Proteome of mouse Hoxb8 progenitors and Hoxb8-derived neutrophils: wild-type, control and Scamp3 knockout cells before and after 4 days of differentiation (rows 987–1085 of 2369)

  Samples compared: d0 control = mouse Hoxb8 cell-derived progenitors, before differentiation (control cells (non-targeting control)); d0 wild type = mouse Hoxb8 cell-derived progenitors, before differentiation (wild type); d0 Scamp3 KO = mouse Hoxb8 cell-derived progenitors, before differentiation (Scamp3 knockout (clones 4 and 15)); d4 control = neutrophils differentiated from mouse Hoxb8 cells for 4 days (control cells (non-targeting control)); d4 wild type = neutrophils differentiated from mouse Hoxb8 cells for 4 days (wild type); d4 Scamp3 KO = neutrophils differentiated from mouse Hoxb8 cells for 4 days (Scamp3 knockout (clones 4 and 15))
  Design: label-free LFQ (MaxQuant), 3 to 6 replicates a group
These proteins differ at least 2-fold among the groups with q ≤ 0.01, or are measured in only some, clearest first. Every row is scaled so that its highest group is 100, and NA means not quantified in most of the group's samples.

  Rab5a (Ras-related protein Rab-5A)  d0 control = 38, d0 wild type = 36, d0 Scamp3 KO = 31, d4 control = 100, d4 wild type = 75, d4 Scamp3 KO = 83
  Vps26b (Vacuolar protein sorting-associated protein 26B)  d0 control = 34, d0 wild type = 41, d0 Scamp3 KO = 40, d4 control = 100, d4 wild type = 99, d4 Scamp3 KO = 87
  Dnaja1 (DnaJ homolog subfamily A member 1)  d0 control = 92, d0 wild type = 84, d0 Scamp3 KO = 100, d4 control = 39, d4 wild type = 39, d4 Scamp3 KO = 38
  Tmod3 (Tropomodulin-3)  d0 control = 39, d0 wild type = 39, d0 Scamp3 KO = 40, d4 control = 100, d4 wild type = 96, d4 Scamp3 KO = 91
  Surf6 (Surfeit locus protein 6)  d0 control = 71, d0 wild type = 100, d0 Scamp3 KO = 71, d4 control = 28, d4 wild type = 20, d4 Scamp3 KO = 22
  Fxyd5 (FXYD domain-containing ion transport regulator 5)  d0 control = 32, d0 wild type = 34, d0 Scamp3 KO = 35, d4 control = 99, d4 wild type = 66, d4 Scamp3 KO = 100
  Rps24 (Small ribosomal subunit protein eS24)  d0 control = 89, d0 wild type = 100, d0 Scamp3 KO = 99, d4 control = 49, d4 wild type = 40, d4 Scamp3 KO = 45
  Plekhg3 (Pleckstrin homology domain-containing family G member 3)  d0 control = NA, d0 wild type = 40, d0 Scamp3 KO = 22, d4 control = 100, d4 wild type = 93, d4 Scamp3 KO = 89
  Morf4l1 (Mortality factor 4-like protein 1)  d0 control = 81, d0 wild type = 81, d0 Scamp3 KO = 100, d4 control = 33, d4 wild type = 43, d4 Scamp3 KO = 41
  Glyr1 (Cytokine-like nuclear factor N-PAC)  d0 control = 39, d0 wild type = 36, d0 Scamp3 KO = 38, d4 control = 100, d4 wild type = 92, d4 Scamp3 KO = 85
  Ppid (Peptidyl-prolyl cis-trans isomerase D)  d0 control = 76, d0 wild type = 100, d0 Scamp3 KO = 91, d4 control = 38, d4 wild type = 64, d4 Scamp3 KO = 34
  Rragc/Rragd (Ras-related GTP-binding protein C)  d0 control = 28, d0 wild type = 29, d0 Scamp3 KO = 35, d4 control = 100, d4 wild type = 81, d4 Scamp3 KO = 96
  Cct7 (T-complex protein 1 subunit eta)  d0 control = 95, d0 wild type = 94, d0 Scamp3 KO = 100, d4 control = 45, d4 wild type = 45, d4 Scamp3 KO = 37
  Ppm1g (Protein phosphatase 1G)  d0 control = 78, d0 wild type = 85, d0 Scamp3 KO = 100, d4 control = 26, d4 wild type = 35, d4 Scamp3 KO = 38
  Rpa3 (Replication protein A 14 kDa subunit)  d0 control = 94, d0 wild type = 94, d0 Scamp3 KO = 100, d4 control = 41, d4 wild type = 47, d4 Scamp3 KO = 39
  Snx6 (Sorting nexin-6)  d0 control = 56, d0 wild type = 37, d0 Scamp3 KO = 41, d4 control = 100, d4 wild type = 89, d4 Scamp3 KO = 83
  Hspe1 (10 kDa heat shock protein, mitochondrial)  d0 control = 100, d0 wild type = 67, d0 Scamp3 KO = 68, d4 control = 32, d4 wild type = 29, d4 Scamp3 KO = 45
  Exosc6 (Exosome complex component MTR3)  d0 control = 100, d0 wild type = 97, d0 Scamp3 KO = 95, d4 control = 27, d4 wild type = 46, d4 Scamp3 KO = 35
  Rbl1 (Retinoblastoma-like protein 1)  d0 control = 94, d0 wild type = 92, d0 Scamp3 KO = 100, d4 control = 25, d4 wild type = NA, d4 Scamp3 KO = 38
  Gk (Glycerol kinase)  d0 control = 39, d0 wild type = 42, d0 Scamp3 KO = 38, d4 control = 90, d4 wild type = 86, d4 Scamp3 KO = 100
  Lpcat4 (Lysophospholipid acyltransferase LPCAT4)  d0 control = 24, d0 wild type = 35, d0 Scamp3 KO = 26, d4 control = 62, d4 wild type = 66, d4 Scamp3 KO = 100
  H1-3 (Histone H1.3)  d0 control = 29, d0 wild type = 40, d0 Scamp3 KO = 30, d4 control = 72, d4 wild type = 100, d4 Scamp3 KO = 78
  Rpl22 (Large ribosomal subunit protein eL22)  d0 control = 99, d0 wild type = 96, d0 Scamp3 KO = 100, d4 control = 58, d4 wild type = 51, d4 Scamp3 KO = 42
  Hsdl1 (Inactive hydroxysteroid dehydrogenase-like protein 1)  d0 control = 36, d0 wild type = 33, d0 Scamp3 KO = 30, d4 control = 70, d4 wild type = 82, d4 Scamp3 KO = 100
  Nop56 (Nucleolar protein 56)  d0 control = 100, d0 wild type = 93, d0 Scamp3 KO = 93, d4 control = 41, d4 wild type = 42, d4 Scamp3 KO = 45
  Slc7a5 (Large neutral amino acids transporter small subunit 1)  d0 control = 80, d0 wild type = 90, d0 Scamp3 KO = 100, d4 control = 30, d4 wild type = 27, d4 Scamp3 KO = 45
  Hgh1 (Protein HGH1 homolog)  d0 control = 85, d0 wild type = 83, d0 Scamp3 KO = 100, d4 control = 25, d4 wild type = 24, d4 Scamp3 KO = 45
  Lias (Lipoyl synthase, mitochondrial)  d0 control = 86, d0 wild type = 100, d0 Scamp3 KO = 78, d4 control = 29, d4 wild type = 24, d4 Scamp3 KO = 23
  Vrk3 (Serine/threonine-protein kinase VRK3)  d0 control = 31, d0 wild type = 27, d0 Scamp3 KO = 40, d4 control = 97, d4 wild type = 100, d4 Scamp3 KO = 97
  Dap3 (Small ribosomal subunit protein mS29)  d0 control = 96, d0 wild type = 81, d0 Scamp3 KO = 100, d4 control = 61, d4 wild type = 23, d4 Scamp3 KO = 48
  Slc2a1 (Solute carrier family 2, facilitated glucose transporter member 1)  d0 control = 31, d0 wild type = 30, d0 Scamp3 KO = 33, d4 control = 86, d4 wild type = 66, d4 Scamp3 KO = 100
  Arpc3 (Actin-related protein 2/3 complex subunit 3)  d0 control = 35, d0 wild type = 36, d0 Scamp3 KO = 34, d4 control = 95, d4 wild type = 100, d4 Scamp3 KO = 83
  Rpl24 (Large ribosomal subunit protein eL24)  d0 control = 100, d0 wild type = 96, d0 Scamp3 KO = 92, d4 control = 45, d4 wild type = 46, d4 Scamp3 KO = 42
  Hectd3 (E3 ubiquitin-protein ligase HECTD3)  d0 control = 31, d0 wild type = 39, d0 Scamp3 KO = 41, d4 control = 74, d4 wild type = 92, d4 Scamp3 KO = 100
  Ddx20 (Probable ATP-dependent RNA helicase DDX20)  d0 control = 100, d0 wild type = 85, d0 Scamp3 KO = 88, d4 control = 43, d4 wild type = 24, d4 Scamp3 KO = 43
  Rps21 (Small ribosomal subunit protein eS21)  d0 control = 100, d0 wild type = 99, d0 Scamp3 KO = 86, d4 control = 28, d4 wild type = 33, d4 Scamp3 KO = 33
  Rrp1b (Ribosomal RNA processing protein 1 homolog B)  d0 control = 100, d0 wild type = 77, d0 Scamp3 KO = 60, d4 control = 23, d4 wild type = NA, d4 Scamp3 KO = NA
  Nhp2 (H/ACA ribonucleoprotein complex subunit 2)  d0 control = 94, d0 wild type = 87, d0 Scamp3 KO = 100, d4 control = 36, d4 wild type = 49, d4 Scamp3 KO = 27
  Pdlim7 (PDZ and LIM domain protein 7)  d0 control = 43, d0 wild type = 27, d0 Scamp3 KO = 28, d4 control = 100, d4 wild type = 56, d4 Scamp3 KO = 51
  Dennd4a (DENN domain containing 4A)  d0 control = 22, d0 wild type = 24, d0 Scamp3 KO = 29, d4 control = 59, d4 wild type = 59, d4 Scamp3 KO = 100
  Exoc5 (Exocyst complex component 5)  d0 control = NA, d0 wild type = 28, d0 Scamp3 KO = 26, d4 control = 63, d4 wild type = 100, d4 Scamp3 KO = 88
  Trim28 (Transcription intermediary factor 1-beta)  d0 control = 100, d0 wild type = 85, d0 Scamp3 KO = 99, d4 control = 52, d4 wild type = 41, d4 Scamp3 KO = 49
  Herc4 (Probable E3 ubiquitin-protein ligase HERC4)  d0 control = 45, d0 wild type = 44, d0 Scamp3 KO = 42, d4 control = 90, d4 wild type = 99, d4 Scamp3 KO = 100
  Ehmt1 (Histone-lysine N-methyltransferase EHMT1)  d0 control = 100, d0 wild type = 81, d0 Scamp3 KO = 89, d4 control = NA, d4 wild type = 39, d4 Scamp3 KO = 23
  Hsd17b7 (3-keto-steroid reductase/17-beta-hydroxysteroid dehydrogenase 7)  d0 control = 36, d0 wild type = 28, d0 Scamp3 KO = 28, d4 control = 100, d4 wild type = 47, d4 Scamp3 KO = 51
  Pwp2 (Periodic tryptophan protein 2 homolog)  d0 control = 73, d0 wild type = 86, d0 Scamp3 KO = 100, d4 control = 21, d4 wild type = 18, d4 Scamp3 KO = 20
  Stxbp3 (Syntaxin-binding protein 3)  d0 control = 41, d0 wild type = 35, d0 Scamp3 KO = 40, d4 control = 100, d4 wild type = 95, d4 Scamp3 KO = 90
  Riox2 (Ribosomal oxygenase 2)  d0 control = 87, d0 wild type = 100, d0 Scamp3 KO = 88, d4 control = NA, d4 wild type = 29, d4 Scamp3 KO = 25
  Dhx37 (DEAH (Asp-Glu-Ala-His) box polypeptide 37)  d0 control = 100, d0 wild type = 70, d0 Scamp3 KO = 86, d4 control = 28, d4 wild type = NA, d4 Scamp3 KO = 36
  Ndufa8 (NADH dehydrogenase [ubiquinone] 1 alpha subcomplex subunit 8)  d0 control = 100, d0 wild type = 79, d0 Scamp3 KO = 86, d4 control = NA, d4 wild type = 31, d4 Scamp3 KO = 30
  Mthfd1 (C-1-tetrahydrofolate synthase, cytoplasmic)  d0 control = 100, d0 wild type = 76, d0 Scamp3 KO = 80, d4 control = 49, d4 wild type = 44, d4 Scamp3 KO = 40
  Phf5a (PHD finger-like domain-containing protein 5A)  d0 control = 100, d0 wild type = 86, d0 Scamp3 KO = 92, d4 control = 35, d4 wild type = 38, d4 Scamp3 KO = 27
  Rpl14 (Large ribosomal subunit protein eL14)  d0 control = 100, d0 wild type = 92, d0 Scamp3 KO = 100, d4 control = 48, d4 wild type = 39, d4 Scamp3 KO = 45
  Mettl1 (tRNA (guanine-N(7)-)-methyltransferase)  d0 control = 100, d0 wild type = 87, d0 Scamp3 KO = 97, d4 control = NA, d4 wild type = 23, d4 Scamp3 KO = NA
  Nufip2 (FMR1-interacting protein NUFIP2)  d0 control = 72, d0 wild type = 67, d0 Scamp3 KO = 100, d4 control = NA, d4 wild type = 24, d4 Scamp3 KO = NA
  Plin3 (Perilipin-3)  d0 control = 43, d0 wild type = 39, d0 Scamp3 KO = 29, d4 control = 100, d4 wild type = 94, d4 Scamp3 KO = 69
  Rpl18 (Large ribosomal subunit protein eL18)  d0 control = 91, d0 wild type = 82, d0 Scamp3 KO = 100, d4 control = 46, d4 wild type = 39, d4 Scamp3 KO = 51
  Pex19 (Peroxisomal biogenesis factor 19)  d0 control = 100, d0 wild type = 80, d0 Scamp3 KO = 84, d4 control = 25, d4 wild type = 24, d4 Scamp3 KO = NA
  Eif4g1 (Eukaryotic translation initiation factor 4 gamma 1)  d0 control = 91, d0 wild type = 95, d0 Scamp3 KO = 100, d4 control = 47, d4 wild type = 42, d4 Scamp3 KO = 45
  Gnpda1 (Glucosamine-6-phosphate deaminase 1)  d0 control = 21, d0 wild type = 22, d0 Scamp3 KO = 18, d4 control = 74, d4 wild type = 100, d4 Scamp3 KO = 46
  Ripk3 (Receptor-interacting serine/threonine-protein kinase 3)  d0 control = 47, d0 wild type = 100, d0 Scamp3 KO = 92, d4 control = 37, d4 wild type = 81, d4 Scamp3 KO = 69
  Isoc1 (Isochorismatase domain-containing protein 1)  d0 control = 87, d0 wild type = 54, d0 Scamp3 KO = 100, d4 control = 29, d4 wild type = 29, d4 Scamp3 KO = 25
  Map2k1 (Dual specificity mitogen-activated protein kinase kinase 1)  d0 control = 33, d0 wild type = 36, d0 Scamp3 KO = 37, d4 control = 100, d4 wild type = 84, d4 Scamp3 KO = 78
  Spag7 (Sperm-associated antigen 7)  d0 control = 100, d0 wild type = 93, d0 Scamp3 KO = 90, d4 control = 34, d4 wild type = 50, d4 Scamp3 KO = 30
  Sdad1 (Protein SDA1 homolog)  d0 control = 100, d0 wild type = 55, d0 Scamp3 KO = 68, d4 control = NA, d4 wild type = 21, d4 Scamp3 KO = 21
  Tmed10 (Transmembrane emp24 domain-containing protein 10)  d0 control = 45, d0 wild type = 45, d0 Scamp3 KO = 41, d4 control = 93, d4 wild type = 68, d4 Scamp3 KO = 100
  Pip4k2c (Phosphatidylinositol 5-phosphate 4-kinase type-2 gamma)  d0 control = 34, d0 wild type = 42, d0 Scamp3 KO = 36, d4 control = 91, d4 wild type = 82, d4 Scamp3 KO = 100
  Arpc4 (Actin-related protein 2/3 complex subunit 4)  d0 control = 26, d0 wild type = 28, d0 Scamp3 KO = 28, d4 control = 100, d4 wild type = 95, d4 Scamp3 KO = 59
  Erg (Transcriptional regulator ERG)  d0 control = 60, d0 wild type = 85, d0 Scamp3 KO = 100, d4 control = 24, d4 wild type = 32, d4 Scamp3 KO = 25
  Fxr1 (RNA-binding protein FXR1)  d0 control = 91, d0 wild type = 91, d0 Scamp3 KO = 100, d4 control = 16, d4 wild type = 31, d4 Scamp3 KO = 59
  Rplp2 (Large ribosomal subunit protein P2)  d0 control = 89, d0 wild type = 96, d0 Scamp3 KO = 100, d4 control = 44, d4 wild type = 45, d4 Scamp3 KO = 29
  Glud1 (Glutamate dehydrogenase 1, mitochondrial)  d0 control = 43, d0 wild type = 44, d0 Scamp3 KO = 47, d4 control = 89, d4 wild type = 79, d4 Scamp3 KO = 100
  Ttc5 (Tetratricopeptide repeat protein 5)  d0 control = 100, d0 wild type = 97, d0 Scamp3 KO = 98, d4 control = NA, d4 wild type = 31, d4 Scamp3 KO = 43
  Trap1 (Heat shock protein 75 kDa, mitochondrial)  d0 control = 79, d0 wild type = 100, d0 Scamp3 KO = 89, d4 control = 39, d4 wild type = 31, d4 Scamp3 KO = 44
  Wars1 (Tryptophan--tRNA ligase, cytoplasmic)  d0 control = 100, d0 wild type = 73, d0 Scamp3 KO = 88, d4 control = 45, d4 wild type = 42, d4 Scamp3 KO = 43
  Jak1 (Tyrosine-protein kinase JAK1)  d0 control = 39, d0 wild type = 36, d0 Scamp3 KO = 38, d4 control = 90, d4 wild type = 89, d4 Scamp3 KO = 100
  Tmem30a (Cell cycle control protein 50A)  d0 control = 34, d0 wild type = 35, d0 Scamp3 KO = 32, d4 control = 80, d4 wild type = 100, d4 Scamp3 KO = 70
  Ppif (Peptidyl-prolyl cis-trans isomerase F, mitochondrial)  d0 control = 100, d0 wild type = 81, d0 Scamp3 KO = 79, d4 control = NA, d4 wild type = NA, d4 Scamp3 KO = 30
  Strn (Striatin)  d0 control = 44, d0 wild type = 37, d0 Scamp3 KO = 35, d4 control = 100, d4 wild type = 83, d4 Scamp3 KO = 70
  Trmt1l (tRNA (guanine(27)-N(2))-dimethyltransferase)  d0 control = 100, d0 wild type = 68, d0 Scamp3 KO = 75, d4 control = 27, d4 wild type = 17, d4 Scamp3 KO = 28
  Wdr7 (WD repeat-containing protein 7)  d0 control = NA, d0 wild type = 25, d0 Scamp3 KO = 24, d4 control = 96, d4 wild type = 66, d4 Scamp3 KO = 100
  Rps3 (Small ribosomal subunit protein uS3)  d0 control = 93, d0 wild type = 97, d0 Scamp3 KO = 100, d4 control = 48, d4 wild type = 33, d4 Scamp3 KO = 44
  Psme3ip1 (PSME3-interacting protein)  d0 control = 96, d0 wild type = 84, d0 Scamp3 KO = 100, d4 control = 49, d4 wild type = 41, d4 Scamp3 KO = 31
  Glo1 (Lactoylglutathione lyase)  d0 control = 100, d0 wild type = 70, d0 Scamp3 KO = 76, d4 control = 45, d4 wild type = 47, d4 Scamp3 KO = 28
  Cdk7 (Cyclin-dependent kinase 7)  d0 control = 71, d0 wild type = 86, d0 Scamp3 KO = 100, d4 control = NA, d4 wild type = 20, d4 Scamp3 KO = 21
  Braf (Serine/threonine-protein kinase B-raf)  d0 control = 25, d0 wild type = 36, d0 Scamp3 KO = 37, d4 control = 69, d4 wild type = 90, d4 Scamp3 KO = 100
  Samsn1 (SAM domain-containing protein SAMSN-1)  d0 control = 54, d0 wild type = 81, d0 Scamp3 KO = 100, d4 control = 32, d4 wild type = 33, d4 Scamp3 KO = 34
  Mrpl11 (Large ribosomal subunit protein uL11m)  d0 control = 89, d0 wild type = 100, d0 Scamp3 KO = 80, d4 control = NA, d4 wild type = 31, d4 Scamp3 KO = 45
  Q8C708 (Transmembrane protein C16orf54 homolog)  d0 control = 29, d0 wild type = 45, d0 Scamp3 KO = 30, d4 control = 59, d4 wild type = 100, d4 Scamp3 KO = 56
  Gna13 (Guanine nucleotide-binding protein subunit alpha-13)  d0 control = 33, d0 wild type = 39, d0 Scamp3 KO = 41, d4 control = 73, d4 wild type = 100, d4 Scamp3 KO = 86
  Exosc10 (Exosome complex component 10)  d0 control = 86, d0 wild type = 84, d0 Scamp3 KO = 100, d4 control = 34, d4 wild type = 31, d4 Scamp3 KO = 50
  Mrps31 (Small ribosomal subunit protein mS31)  d0 control = 88, d0 wild type = 100, d0 Scamp3 KO = 75, d4 control = 34, d4 wild type = 35, d4 Scamp3 KO = 33
  Ap3b1 (AP-3 complex subunit beta-1)  d0 control = 46, d0 wild type = 44, d0 Scamp3 KO = 46, d4 control = 85, d4 wild type = 81, d4 Scamp3 KO = 100
  Rbm17 (Splicing factor 45)  d0 control = 91, d0 wild type = 100, d0 Scamp3 KO = 93, d4 control = 36, d4 wild type = 44, d4 Scamp3 KO = 39
  Ndufs4 (NADH dehydrogenase [ubiquinone] iron-sulfur protein 4, mitochondrial)  d0 control = 69, d0 wild type = 38, d0 Scamp3 KO = 100, d4 control = 24, d4 wild type = 23, d4 Scamp3 KO = 33
  Fundc2 (FUN14 domain-containing protein 2)  d0 control = 36, d0 wild type = 71, d0 Scamp3 KO = 72, d4 control = 23, d4 wild type = 54, d4 Scamp3 KO = 100
  Bzw1 (eIF5-mimic protein 2)  d0 control = 100, d0 wild type = 88, d0 Scamp3 KO = 78, d4 control = 49, d4 wild type = 41, d4 Scamp3 KO = 39
  Ptpre (Receptor-type tyrosine-protein phosphatase epsilon)  d0 control = 34, d0 wild type = 41, d0 Scamp3 KO = 37, d4 control = 86, d4 wild type = 100, d4 Scamp3 KO = 96
  Tgfb1 (Transforming growth factor beta-1 proprotein)  d0 control = 100, d0 wild type = 87, d0 Scamp3 KO = 77, d4 control = 19, d4 wild type = 24, d4 Scamp3 KO = NA